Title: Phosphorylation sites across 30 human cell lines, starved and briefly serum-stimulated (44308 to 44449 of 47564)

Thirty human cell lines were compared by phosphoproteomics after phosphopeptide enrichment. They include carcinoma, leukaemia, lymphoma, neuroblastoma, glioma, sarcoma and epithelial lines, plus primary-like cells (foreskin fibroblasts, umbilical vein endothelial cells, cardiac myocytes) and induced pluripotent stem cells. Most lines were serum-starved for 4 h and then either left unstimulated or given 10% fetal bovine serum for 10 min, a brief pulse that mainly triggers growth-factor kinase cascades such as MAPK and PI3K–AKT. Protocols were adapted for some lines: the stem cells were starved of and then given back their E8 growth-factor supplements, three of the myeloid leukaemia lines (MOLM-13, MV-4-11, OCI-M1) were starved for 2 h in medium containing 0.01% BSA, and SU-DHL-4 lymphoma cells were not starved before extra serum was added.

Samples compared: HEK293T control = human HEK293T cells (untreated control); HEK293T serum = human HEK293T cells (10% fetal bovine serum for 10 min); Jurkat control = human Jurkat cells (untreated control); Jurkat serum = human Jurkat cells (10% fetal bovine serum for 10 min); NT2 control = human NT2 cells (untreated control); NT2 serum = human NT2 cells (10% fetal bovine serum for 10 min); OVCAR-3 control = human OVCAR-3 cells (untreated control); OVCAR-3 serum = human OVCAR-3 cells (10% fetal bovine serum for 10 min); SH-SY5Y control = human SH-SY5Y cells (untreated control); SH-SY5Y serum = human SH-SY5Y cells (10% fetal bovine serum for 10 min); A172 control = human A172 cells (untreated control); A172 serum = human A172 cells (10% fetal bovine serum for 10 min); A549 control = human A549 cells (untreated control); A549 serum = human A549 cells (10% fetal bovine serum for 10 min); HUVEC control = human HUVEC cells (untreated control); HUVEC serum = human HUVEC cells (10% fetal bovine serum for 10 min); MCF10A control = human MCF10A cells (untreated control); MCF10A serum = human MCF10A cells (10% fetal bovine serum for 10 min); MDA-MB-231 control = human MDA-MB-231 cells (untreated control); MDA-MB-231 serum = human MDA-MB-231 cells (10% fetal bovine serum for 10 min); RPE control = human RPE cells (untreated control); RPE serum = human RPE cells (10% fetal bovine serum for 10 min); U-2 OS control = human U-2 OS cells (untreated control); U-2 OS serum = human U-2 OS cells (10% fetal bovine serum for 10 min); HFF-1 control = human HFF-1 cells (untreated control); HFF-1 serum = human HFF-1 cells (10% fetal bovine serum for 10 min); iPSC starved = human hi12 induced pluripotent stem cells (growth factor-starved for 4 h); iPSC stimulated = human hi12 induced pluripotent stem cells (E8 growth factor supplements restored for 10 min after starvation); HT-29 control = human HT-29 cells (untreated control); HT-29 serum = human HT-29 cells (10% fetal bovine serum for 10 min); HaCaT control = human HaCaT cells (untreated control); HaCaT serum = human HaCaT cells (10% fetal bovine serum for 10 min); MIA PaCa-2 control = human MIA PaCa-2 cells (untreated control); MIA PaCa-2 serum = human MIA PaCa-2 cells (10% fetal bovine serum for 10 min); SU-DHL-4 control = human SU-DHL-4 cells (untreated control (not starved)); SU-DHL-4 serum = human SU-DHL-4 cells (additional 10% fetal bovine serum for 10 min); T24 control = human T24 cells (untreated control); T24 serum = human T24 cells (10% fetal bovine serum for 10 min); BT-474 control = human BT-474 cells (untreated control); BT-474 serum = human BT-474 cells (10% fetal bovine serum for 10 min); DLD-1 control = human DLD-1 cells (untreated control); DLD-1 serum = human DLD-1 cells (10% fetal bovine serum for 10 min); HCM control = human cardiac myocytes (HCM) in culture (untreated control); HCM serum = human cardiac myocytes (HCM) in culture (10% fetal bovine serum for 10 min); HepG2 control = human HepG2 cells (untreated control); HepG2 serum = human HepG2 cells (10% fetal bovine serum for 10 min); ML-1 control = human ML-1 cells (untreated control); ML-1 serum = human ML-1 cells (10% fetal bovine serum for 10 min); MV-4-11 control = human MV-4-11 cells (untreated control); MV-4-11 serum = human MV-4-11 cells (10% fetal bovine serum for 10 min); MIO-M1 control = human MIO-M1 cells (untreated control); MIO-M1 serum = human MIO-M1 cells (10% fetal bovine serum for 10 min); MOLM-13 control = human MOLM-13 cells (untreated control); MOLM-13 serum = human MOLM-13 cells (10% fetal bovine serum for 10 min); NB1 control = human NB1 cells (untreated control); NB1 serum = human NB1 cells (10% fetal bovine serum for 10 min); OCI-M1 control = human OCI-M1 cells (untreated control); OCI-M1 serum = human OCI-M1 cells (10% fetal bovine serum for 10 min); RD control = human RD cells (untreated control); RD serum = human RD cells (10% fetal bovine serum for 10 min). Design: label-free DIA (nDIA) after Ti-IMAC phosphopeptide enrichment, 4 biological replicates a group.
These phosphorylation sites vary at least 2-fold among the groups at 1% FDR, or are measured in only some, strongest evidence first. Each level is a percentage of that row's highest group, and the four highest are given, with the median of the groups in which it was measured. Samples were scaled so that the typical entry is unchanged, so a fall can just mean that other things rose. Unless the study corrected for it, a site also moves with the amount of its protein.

IQSEC1 S249 [Q6DN90]: BT-474 control (100), BT-474 serum (70), NB1 control (26), NB1 serum (14); EIF2S2 S158 [P20042]: T24 serum (100), T24 control (10); SBF1 Y1752 [O95248]: MIA PaCa-2 serum (100), SU-DHL-4 serum (61), SU-DHL-4 control (19), MIA PaCa-2 control (8); MIS18BP1 S335 [Q6P0N0]: iPSC starved (100), iPSC stimulated (54), MV-4-11 serum (42), MOLM-13 control (39), median of 8 (29); CASKIN1 S1242 [Q8WXD9]: NB1 control (100), NB1 serum (88), SH-SY5Y control (71), SH-SY5Y serum (42), median of 6 (42); HJURP S328 [Q8NCD3]: T24 control (100), T24 serum (51), U-2 OS control (40), BT-474 control (36), median of 10 (29); SAMD9L S79 [Q8IVG5]: OCI-M1 control (100), OCI-M1 serum (70), MIO-M1 control (56), MIO-M1 serum (25), median of 6 (25); TRIM36 S73 [Q9NQ86]: BT-474 serum (100), BT-474 control (86), A172 serum (35), A172 control (18); SMG1 S689 [Q96Q15]: OVCAR-3 control (100), OVCAR-3 serum (12); CHTOP S49 [Q9Y3Y2]: iPSC stimulated (100), OVCAR-3 serum (91), iPSC starved (89), OVCAR-3 control (55), median of 6 (55); EIF2AK3 S811 [Q9NZJ5]: SU-DHL-4 serum (100), RD control (79), RD serum (68), Jurkat control (49), median of 10 (29); TANC2 Y1833 [Q9HCD6]: iPSC starved (100), iPSC stimulated (60), HaCaT serum (26), HaCaT control (9); MTUS1 S760 [Q9ULD2]: OVCAR-3 serum (100), OVCAR-3 control (9); DOCK9 S167 [Q9BZ29]: HUVEC serum (100), HUVEC control (22), MDA-MB-231 serum (12), MDA-MB-231 control (12); MYBBP1A S189 [Q9BQG0]: Jurkat serum (100), A549 control (95), HepG2 control (95), Jurkat control (83), median of 14 (33); SCIMP S76 [Q6UWF3]: SU-DHL-4 serum (100), SU-DHL-4 control (93), MV-4-11 serum (20), MV-4-11 control (18); HELZ Y1162 [P42694]: MCF10A control (100), iPSC starved (79), SH-SY5Y serum (58), HEK293T control (55), median of 10 (39); TMCO3 T95 [Q6UWJ1]: HCM control (100), HCM serum (71), HFF-1 control (35), HFF-1 serum (16); PHACTR3 S216 [Q96KR7]: MOLM-13 control (100), MOLM-13 serum (95), NB1 control (32), SH-SY5Y serum (24), median of 6 (24); FEN1 S293 [P39748]: U-2 OS serum (100), MOLM-13 serum (52), U-2 OS control (52), OCI-M1 serum (43), median of 8 (31); PER1 S1007 [O15534]: MCF10A serum (100), MCF10A control (8); STAG2 T1146 [Q8N3U4]: NB1 control (100), NB1 serum (98), DLD-1 serum (87), DLD-1 control (13); NYAP2 S599 [Q9P242]: OVCAR-3 control (100), OVCAR-3 serum (70), DLD-1 serum (27), DLD-1 control (23), median of 6 (23); GATAD2A S512 [Q86YP4]: OCI-M1 control (100), OCI-M1 serum (64), NT2 serum (53), NT2 control (39), median of 8 (39); LIMA1 T396 [Q9UHB6]: SU-DHL-4 control (100), SU-DHL-4 serum (8); RPL6 S45 [Q02878]: ML-1 control (100), ML-1 serum (77), DLD-1 control (15), DLD-1 serum (10); SF1 T253 [Q15637]: HT-29 serum (100), HT-29 control (37), NT2 control (12), NT2 serum (7).
MYO1C S1022 [O00159]: RPE control (100), RPE serum (34), HaCaT control (15), HaCaT serum (6); C15orf39 S496 [Q6ZRI6]: iPSC stimulated (100), iPSC starved (59), HFF-1 control (30), HFF-1 serum (17); RAB11FIP5 T386 [Q9BXF6]: HCM serum (100), HCM control (43), T24 serum (20), T24 control (7); HOPX S61 [Q9BPY8]: HEK293T control (100), T24 serum (40), T24 control (19), HEK293T serum (10); ABCE1 S547 [P61221]: SU-DHL-4 control (100), SU-DHL-4 serum (75), OCI-M1 control (62), DLD-1 control (29), median of 8 (19); PARP1 S274 [P09874]: OCI-M1 control (100), OCI-M1 serum (8); SHROOM2 S125 [Q13796]: HUVEC control (100), HUVEC serum (10); ZNF292 S1644 [O60281]: SU-DHL-4 control (100), SU-DHL-4 serum (10); SLC16A14 S236 [Q7RTX9]: RPE serum (100), RPE control (9); ADD3 S360 [Q9UEY8]: HT-29 control (100), DLD-1 control (94), RD control (74), HT-29 serum (72), median of 10 (51); PRRG1 Y172 [O14668]: HFF-1 control (100), HFF-1 serum (64), A549 serum (59), DLD-1 serum (42), median of 6 (42); CKMT1A T322 [P12532]: BT-474 serum (100), BT-474 control (10); UBE3D S184 [Q7Z6J8]: OCI-M1 control (100), OCI-M1 serum (84), Jurkat control (42), RD control (30), median of 8 (24); HAUS8 S352 [Q9BT25]: SH-SY5Y control (100), SH-SY5Y serum (10); RSBN1L S321 [Q6PCB5]: MV-4-11 serum (100), U-2 OS control (73), SH-SY5Y control (46), U-2 OS serum (29), median of 8 (24); LEMD3 S777 [Q9Y2U8]: OCI-M1 serum (100), MOLM-13 control (67), OCI-M1 control (51), MOLM-13 serum (39), median of 8 (28); WIPF3 S281 [A6NGB9]: iPSC starved (100), NT2 serum (89), NT2 control (65), iPSC stimulated (54), median of 14 (45); SALL4 S580 [Q9UJQ4]: iPSC starved (100), iPSC stimulated (63), NT2 serum (58), NT2 control (15); NHSL2 S262 [Q5HYW2]: ML-1 serum (100), NB1 serum (31), ML-1 control (12), NB1 control (9); KIF1A S1351 [Q12756]: BT-474 serum (100), iPSC stimulated (97), iPSC starved (82), BT-474 control (63), median of 6 (63); SNAP29 Y122 [O95721]: MOLM-13 control (100), MV-4-11 control (22), MV-4-11 serum (19), MOLM-13 serum (17); PHLDB1 S1354 [Q86UU1]: NT2 serum (100), HEK293T serum (82), HaCaT control (66), NT2 control (60), median of 10 (52); CLASP2 T895 [O75122]: MCF10A serum (100), SU-DHL-4 serum (27), MCF10A control (17), SU-DHL-4 control (7); VIM Y53 [P08670]: SU-DHL-4 serum (100), SU-DHL-4 control (76), MCF10A control (30), OVCAR-3 control (19), median of 8 (19); NSUN5 S167 [Q96P11]: Jurkat control (100), Jurkat serum (14); DPP3 S222 [Q9NY33]: HT-29 control (100), Jurkat serum (51), HT-29 serum (48), Jurkat control (42), median of 10 (28); ESYT1 S581 [Q9BSJ8]: Jurkat serum (100), MOLM-13 serum (78), OCI-M1 serum (54), OCI-M1 control (51), median of 6 (51).
MSX1 S55 [P28360]: NB1 control (100), HepG2 control (85), HepG2 serum (73), NB1 serum (72), median of 6 (72); RPL11 S51 [P62913]: MCF10A control (100), MCF10A serum (98), Jurkat control (83), Jurkat serum (61), median of 8 (30); GOSR2 S123 [O14653]: HUVEC serum (100), HUVEC control (55), HFF-1 control (48), A172 serum (42), median of 8 (30); PEAK3 S130 [Q6ZS72]: MV-4-11 control (100), MV-4-11 serum (90), MOLM-13 serum (33), MOLM-13 control (19); DDX46 S892 [Q7L014]: Jurkat control (100), Jurkat serum (39), MOLM-13 control (36), MOLM-13 serum (16); LENG1 Y131 [Q96BZ8]: MIO-M1 serum (100), MIO-M1 control (10); ENO1 S249 [P06733]: Jurkat serum (100), MV-4-11 serum (25), MV-4-11 control (17), Jurkat control (6); MMTAG2 S125 [Q9BU76]: DLD-1 serum (100), DLD-1 control (60), HaCaT control (33), HaCaT serum (9); PLEKHA5 S374 [Q9HAU0]: NT2 control (100), NT2 serum (8); ZNF296 T95 [Q8WUU4]: MV-4-11 control (100), iPSC stimulated (66), SU-DHL-4 serum (66), MV-4-11 serum (33), median of 8 (16); RGPD2 T798 [P0DJD1]: NT2 control (100), NT2 serum (67), Jurkat control (48), SU-DHL-4 serum (41), median of 8 (37); CCT2 S150 [P78371]: OCI-M1 serum (100), Jurkat serum (89), MOLM-13 serum (77), BT-474 control (70), median of 10 (54); MSH2 S129 [P43246]: SU-DHL-4 control (100), SU-DHL-4 serum (77), OCI-M1 serum (21), OCI-M1 control (19), median of 6 (19); PRKDC Y3378 [P78527]: SU-DHL-4 control (100), SU-DHL-4 serum (63), OCI-M1 serum (22), OCI-M1 control (18); NLRP1 T240 [Q9C000]: HUVEC serum (100), HCM serum (98), T24 control (70), HUVEC control (36), median of 10 (30); FLNA S2537 [P21333]: MIO-M1 control (100), MIO-M1 serum (38), T24 control (30), HUVEC control (23), median of 6 (23); POLD1 S314 [P28340]: MOLM-13 control (100), MOLM-13 serum (76), SU-DHL-4 control (13), SU-DHL-4 serum (11); SUPT5H S162 [O00267]: OVCAR-3 serum (100), OVCAR-3 control (73), OCI-M1 control (65), OCI-M1 serum (9); STXBP3 S587 [O00186]: MIA PaCa-2 serum (100), MIA PaCa-2 control (78), SU-DHL-4 control (25), SU-DHL-4 serum (22); E2F1 S364 [Q01094]: OVCAR-3 serum (100), OVCAR-3 control (13); ACAP1 S371 [Q15027]: Jurkat control (100), Jurkat serum (90), SU-DHL-4 control (57), MOLM-13 serum (55), median of 10 (21); VAV1 S780 [P15498]: SU-DHL-4 control (100), SU-DHL-4 serum (75), MOLM-13 control (61), MV-4-11 serum (51), median of 8 (27); PCYT2 S197 [Q99447]: MV-4-11 control (100), MV-4-11 serum (81), T24 control (23), T24 serum (10); CTTNBP2 S334 [Q8WZ74]: OCI-M1 serum (100), OCI-M1 control (33), iPSC stimulated (9), iPSC starved (7); LSG1 T626 [Q9H089]: HEK293T control (100), HEK293T serum (11); PDE4B T123 [Q07343]: SH-SY5Y control (100), SH-SY5Y serum (64), RD serum (11), RD control (10); ZBTB5 T218 [O15062]: NB1 control (100), NB1 serum (92), HepG2 control (21), HepG2 serum (18).
RSRC2 T425 [Q7L4I2]: RD control (100), RD serum (6); EIF3B Y768 [P55884]: MV-4-11 serum (100), MV-4-11 control (64), MOLM-13 serum (20), MOLM-13 control (10); RABGAP1 T284 [Q9Y3P9]: RPE serum (100), RPE control (100), HUVEC serum (59), HUVEC control (49), median of 6 (49); SEMA4C S784 [Q9C0C4]: OVCAR-3 serum (100), OVCAR-3 control (82), iPSC starved (23), iPSC stimulated (10); BCLAF1 S397 [Q9NYF8]: OVCAR-3 serum (100), Jurkat serum (54), HEK293T control (44), OVCAR-3 control (32), median of 6 (32); NOP58 S105 [Q9Y2X3]: DLD-1 control (100), MIA PaCa-2 serum (62), HepG2 serum (49), MIA PaCa-2 control (39), median of 8 (22); CEP350 T2204 [Q5VT06]: MOLM-13 serum (100), MOLM-13 control (76), SU-DHL-4 serum (63), OVCAR-3 control (60), median of 16 (31); ITM2A T8 [O43736]: Jurkat serum (100), Jurkat control (97), OCI-M1 control (30), OCI-M1 serum (30); CCDC25 Y92 [Q86WR0]: SU-DHL-4 control (100), SU-DHL-4 serum (14); NRDC Y460 and/or S462 [O43847]: iPSC starved (100), iPSC stimulated (88), ML-1 control (30), ML-1 serum (15); MYC S82 [P01106]: A549 serum (100), A549 control (7); PRRC2A T1291 [P48634]: MCF10A control (100), MCF10A serum (9); SEC24C T214 [P53992]: OVCAR-3 control (100), OCI-M1 control (36), OCI-M1 serum (30), ML-1 control (26), median of 8 (23); EEF2 T779 [P13639]: MOLM-13 serum (100), MOLM-13 control (77), MV-4-11 control (20), MV-4-11 serum (16); STAC2 S234 [Q6ZMT1]: BT-474 serum (100), BT-474 control (17); WASF2 S474 [Q9Y6W5]: RD serum (100), RD control (79), MIO-M1 serum (38), HCM control (33), median of 10 (18); BOC T1109 [Q9BWV1]: OVCAR-3 control (100), OVCAR-3 serum (56), RD control (11), RD serum (11); HIVEP3 S756 [Q5T1R4]: ML-1 control (100), MIO-M1 control (57), MIO-M1 serum (35), ML-1 serum (12); ABCC2 S938 [Q92887]: A549 serum (100), A549 control (81), HepG2 serum (35), HepG2 control (27); ZNF518A S469 [Q6AHZ1]: OCI-M1 control (100), OCI-M1 serum (98), NT2 serum (19), NT2 control (17); MAST1 S1310 [Q9Y2H9]: SH-SY5Y serum (100), SH-SY5Y control (14); CBY3 S150 [A6NI87]: HEK293T control (100), NT2 control (96), HEK293T serum (73), NT2 serum (67), median of 8 (38); MLC1 S35 [Q15049]: MOLM-13 control (100), MOLM-13 serum (95), OCI-M1 serum (30), OCI-M1 control (11); DPP3 S408 [Q9NY33]: MOLM-13 serum (100), MOLM-13 control (43), Jurkat serum (25), Jurkat control (11); PPHLN1 S178 [Q8NEY8]: MV-4-11 serum (100), MV-4-11 control (13); ZC3H3 S549 [Q8IXZ2]: BT-474 serum (100), BT-474 control (55), iPSC stimulated (53), SU-DHL-4 control (44), median of 10 (23); NCOR2 T1747 [Q9Y618]: NB1 serum (100), MIO-M1 control (75), DLD-1 control (62), MIO-M1 serum (52), median of 8 (39).
KBTBD7 S31 [Q8WVZ9]: HFF-1 serum (100), MIA PaCa-2 control (62), MIA PaCa-2 serum (12), HFF-1 control (8); SLC19A3 S472 [Q9BZV2]: A549 control (100), A549 serum (95), NT2 serum (48), iPSC stimulated (17), median of 6 (17); DBR1 T482 [Q9UK59]: U-2 OS control (100), A549 control (62), A549 serum (41), U-2 OS serum (8); MTCL2 T1349 [O94964]: RD control (100), RD serum (100), HepG2 serum (25), HepG2 control (20); PFAS Y559 [O15067]: A549 control (100), A549 serum (40), SH-SY5Y control (40), SH-SY5Y serum (7); TMEM179B S214 [Q7Z7N9]: HFF-1 control (100), iPSC stimulated (51), iPSC starved (50), MIO-M1 serum (45), median of 6 (45); PARN S625 [O95453]: MIO-M1 serum (100), A549 control (41), A549 serum (27), MIO-M1 control (18); IPO7 S490 [O95373]: HT-29 serum (100), HT-29 control (94), SH-SY5Y control (38), BT-474 serum (38), median of 14 (20); ARFGEF1 Y679 [Q9Y6D6]: SU-DHL-4 serum (100), HFF-1 control (63), HFF-1 serum (11), SU-DHL-4 control (10); COL7A1 S1431 [Q02388]: HFF-1 serum (100), HFF-1 control (19); NUCKS1 S223 [Q9H1E3]: HaCaT control (100), HaCaT serum (98), MIA PaCa-2 serum (86), SU-DHL-4 control (52), median of 6 (52); CBY1 T44 [Q9Y3M2]: HUVEC serum (100), HUVEC control (11); RBBP8 S539 [Q99708]: SU-DHL-4 serum (100), SU-DHL-4 control (13); ISCA2 S42 [Q86U28]: MIA PaCa-2 control (100), Jurkat control (84), OVCAR-3 control (82), HEK293T control (75), median of 10 (50); TOR1AIP1 S215 [Q5JTV8]: Jurkat control (100), Jurkat serum (40), U-2 OS serum (9), U-2 OS control (7); MACF1 S7282 [Q9UPN3]: NT2 control (100), NT2 serum (61), HEK293T control (54), HEK293T serum (9); SLC4A1AP S82 [Q9BWU0]: SH-SY5Y serum (100), SH-SY5Y control (10); PIK3C2A Y73 [O00443]: RD control (100), RD serum (99), HaCaT serum (51), OVCAR-3 control (15), median of 6 (15); PA2G4 S47 [Q9UQ80]: T24 control (100), T24 serum (10); TRIM41 S194 [Q8WV44]: SU-DHL-4 control (100), SU-DHL-4 serum (85), MOLM-13 serum (31), OCI-M1 serum (28), median of 6 (28); ARID1A S1544 [O14497]: MV-4-11 control (100), MV-4-11 serum (77), SU-DHL-4 serum (15), SU-DHL-4 control (11); PDLIM2 Y172 [Q96JY6]: MV-4-11 control (100), MCF10A serum (28), MV-4-11 serum (24), MCF10A control (7); HECTD1 S1803 [Q9ULT8]: iPSC starved (100), HEK293T serum (18), iPSC stimulated (10), HEK293T control (10); HDAC4 Y396 [P56524]: SH-SY5Y serum (100), RPE control (84), HUVEC serum (72), RPE serum (60), median of 12 (39); LMNA T64 [P02545]: MIO-M1 control (100), HCM serum (98), HCM control (94), MIO-M1 serum (75), median of 10 (41); GPR156 S595 [Q8NFN8]: RD control (100), RD serum (79), U-2 OS serum (32), U-2 OS control (22), median of 6 (22); DDX27 S725 [Q96GQ7]: iPSC stimulated (100), MIA PaCa-2 serum (51), T24 serum (29), T24 control (24), median of 8 (23).
LCK S279 [P06239]: Jurkat serum (100), Jurkat control (10); DHX30 S182 [Q7L2E3]: Jurkat control (100), Jurkat serum (11); GTPBP8 S74 [Q8N3Z3]: OVCAR-3 control (100), OVCAR-3 serum (80), NT2 serum (71), NT2 control (44), median of 8 (34); ELAVL1 S318 [Q15717]: SU-DHL-4 control (100), SU-DHL-4 serum (67), T24 serum (15), T24 control (13); DHRS2 S46 [Q13268]: HepG2 control (100), HepG2 serum (90), U-2 OS control (32), U-2 OS serum (30); FHIP2A S199 [Q5W0V3]: Jurkat control (100), HaCaT serum (85), SU-DHL-4 control (79), T24 control (78), median of 10 (47); VGLL2 Y308 [Q8N8G2]: U-2 OS serum (100), U-2 OS control (24), HEK293T serum (17), HEK293T control (13).